Title: Soluble proteome of wild-type and Mia40-overexpressing Saccharomyces cerevisiae before and after induction of Q25-GFP or Q97-GFP

Yeast cells growing on lactate carried a galactose-inducible construct for a huntingtin-derived polyglutamine stretch fused to GFP. Q97-GFP, with 97 glutamines, rapidly forms insoluble cytosolic aggregates; Q25-GFP, with 25, is a non-aggregating control. Cells were sampled just before and 4.5 h after galactose was added, in a wild-type strain and in a strain that expresses the mitochondrial intermembrane-space import factor Mia40 from a GAL promoter. Cells were lysed in the mild detergent NP-40 and aggregates were filtered off, so only the soluble, non-aggregated proteome was analysed.

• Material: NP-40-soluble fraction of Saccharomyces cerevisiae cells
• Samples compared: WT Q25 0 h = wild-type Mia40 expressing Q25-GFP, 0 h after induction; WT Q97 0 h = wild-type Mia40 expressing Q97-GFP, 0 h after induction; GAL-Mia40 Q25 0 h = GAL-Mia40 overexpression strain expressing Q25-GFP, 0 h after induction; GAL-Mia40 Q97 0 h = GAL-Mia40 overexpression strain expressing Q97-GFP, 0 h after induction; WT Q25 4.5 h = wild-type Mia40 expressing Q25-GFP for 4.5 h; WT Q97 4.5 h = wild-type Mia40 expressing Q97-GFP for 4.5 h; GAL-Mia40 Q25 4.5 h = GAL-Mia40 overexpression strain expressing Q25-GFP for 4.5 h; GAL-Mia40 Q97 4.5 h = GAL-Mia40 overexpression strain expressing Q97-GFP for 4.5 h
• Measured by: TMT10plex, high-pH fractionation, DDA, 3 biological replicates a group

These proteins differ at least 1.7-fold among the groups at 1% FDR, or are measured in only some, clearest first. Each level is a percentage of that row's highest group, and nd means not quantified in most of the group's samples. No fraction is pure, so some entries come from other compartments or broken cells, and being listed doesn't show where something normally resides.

gene_name	accession	protein_name	WT Q25 0 h	WT Q97 0 h	GAL-Mia40 Q25 0 h	GAL-Mia40 Q97 0 h	WT Q25 4.5 h	WT Q97 4.5 h	GAL-Mia40 Q25 4.5 h	GAL-Mia40 Q97 4.5 h
GAL1	P04385	Galactokinase	5	5	5	4	89	97	99	100
GAL7	P08431	Galactose-1-phosphate uridylyltransferase	5	4	4	4	81	81	100	97
GAL10	P04397	Bifunctional protein GAL10	7	7	6	6	79	76	91	100
MIA40	P36046	Mitochondrial intermembrane space import and assembly protein 40	14	15	46	46	14	16	100	99
GAL2	P13181	Galactose transporter	9	8	7	8	100	90	99	98
JEN1	P36035	Carboxylic acid transporter protein homolog	100	93	76	73	31	30	21	28
RNQ1	P25367	[PIN+] prion protein RNQ1	93	100	33	31	92	79	31	29
CIT2	P08679	Citrate synthase, peroxisomal	78	95	100	91	24	35	22	28
ARO10	Q06408	Transaminated amino acid decarboxylase	100	92	84	85	48	44	31	39
GAP1	P19145	General amino-acid permease GAP1	100	92	89	86	27	17	18	15
GAL3	P13045	Protein GAL3	31	31	29	34	95	91	100	95
POX1	P13711	Acyl-coenzyme A oxidase	100	71	76	71	46	37	34	31
GCY1	P14065	Glycerol 2-dehydrogenase (NADP(+))	28	24	26	24	86	90	100	93
DIP5	P53388	Dicarboxylic amino acid permease	97	100	68	65	42	26	21	21
EMI1	Q04406	Early meiotic induction protein 1	49	48	96	91	48	39	100	90
ZRT1	P32804	Zinc-regulated transporter 1	32	55	17	25	95	100	41	54
ATO2	P32907	Ammonia transport outward protein 2	100	98	80	73	54	57	43	41
YKL187C	P34231	Uncharacterized protein YKL187C	86	100	75	52	57	62	32	29
ADE17	P38009	Bifunctional purine biosynthesis protein ADE17	27	24	78	88	25	23	94	100
HPT1	Q04178	Hypoxanthine-guanine phosphoribosyltransferase	31	31	82	84	33	26	100	90
HIS4	P00815	Histidine biosynthesis trifunctional protein	24	22	61	61	26	30	93	100
MET3	P08536	Sulfate adenylyltransferase	89	100	41	54	70	76	34	43
MET14	Q02196	Adenylyl-sulfate kinase	98	100	49	54	76	80	40	47
PUT4	P15380	Proline-specific permease	66	100	82	93	34	34	41	35
HHT1	P61830	Histone H3	100	95	94	90	77	39	64	44
CUP1-1	P0CX80	Copper metallothionein 1-1	33	45	44	43	38	83	69	100
ACO2	P39533	Homocitrate dehydratase, mitochondrial	50	38	34	37	56	100	40	71
SSA4	P22202	Heat shock protein SSA4	70	56	42	51	65	100	47	96
ARI1	P53111	NADPH-dependent aldehyde reductase ARI1	66	53	61	59	89	93	100	99
HHF1	P02309	Histone H4	100	92	97	96	80	43	74	47
VPS20	Q04272	Vacuolar protein sorting-associated protein 20	100	99	93	90	56	45	36	43
ADE12	P80210	Adenylosuccinate synthetase	48	45	95	100	42	41	92	96
PDC6	P26263	Pyruvate decarboxylase isozyme 3	100	89	62	67	83	67	44	52
ESF2	P53743	Pre-rRNA-processing protein ESF2	56	57	75	63	91	100	68	76
YPL067C	Q02754	Uncharacterized protein YPL067C	48	52	53	55	82	86	100	92
PRM4	Q12498	Pheromone-regulated membrane protein 4	100	97	87	93	50	46	52	43
HXK1	P04806	Hexokinase-1	43	41	42	40	69	73	100	97
ECI1	Q05871	3,2-trans-enoyl-CoA isomerase	100	77	83	79	65	51	45	43
AGP1	P25376	General amino acid permease AGP1	90	100	83	86	59	50	44	42
CUZ1	P53899	CDC48-associated ubiquitin-like/zinc finger protein 1	45	48	56	57	84	100	77	89
DRE2	P36152	Fe-S cluster assembly protein DRE2	44	50	52	54	64	100	61	83
FBP1	P09201	Fructose-1,6-bisphosphatase	100	86	84	92	55	49	53	51
DIC1	Q06143	Mitochondrial dicarboxylate transporter	100	89	73	73	74	62	53	50
ADE13	Q05911	Adenylosuccinate lyase	50	54	88	92	49	47	100	96
RPL9B	P51401	Large ribosomal subunit protein uL6B	100	97	87	83	76	54	77	69
HHO1	P53551	Histone H1	81	76	100	71	92	50	74	49
GND1	P38720	6-phosphogluconate dehydrogenase, decarboxylating 1	63	49	51	55	100	81	81	79
TAT1	P38085	Valine/tyrosine/tryptophan amino-acid permease 1	80	92	93	100	66	55	61	52
ERO1	Q03103	Endoplasmic oxidoreductin-1	58	59	58	60	75	100	68	89
HTA1	P04911	Histone H2A.1	100	89	80	70	80	55	74	54
ADH6	Q04894	NADP-dependent alcohol dehydrogenase 6	53	53	50	50	100	81	80	79
GND2	P53319	6-phosphogluconate dehydrogenase, decarboxylating 2	100	62	54	55	98	78	65	63
MET5	P47169	Sulfite reductase [NADPH] subunit beta	100	90	62	71	73	76	51	55
HSP82	P02829	ATP-dependent molecular chaperone HSP82	64	70	55	60	71	100	66	91
NBR9	Q08954	Endonuclease NBR9	53	60	64	63	75	100	90	94
ILM1	P47155	Protein ILM1	56	76	82	87	76	93	100	88
NCE102	Q12207	Non-classical export protein 2	100	85	78	78	76	60	62	57
ALD4	P46367	Potassium-activated aldehyde dehydrogenase, mitochondrial	100	83	66	68	70	64	60	54
PEP4	P07267	Saccharopepsin	100	91	81	80	72	57	69	62

The galactose pathway (GAL1, GAL7, GAL10, GAL2, GAL3) rises strongly at 4.5 h in every strain, and MIA40 climbs further in the overexpression strain as its GAL promoter is induced. The prion-forming protein RNQ1 sits at about a third of its wild-type level in the Mia40-overexpressing strain at both time points, while several purine and histidine biosynthesis enzymes (ADE17, ADE13, HIS4, HPT1) are higher there, which may partly reflect the separately built strain. Histones H3 and H4 are lower 4.5 h after Q97-GFP induction than with Q25-GFP.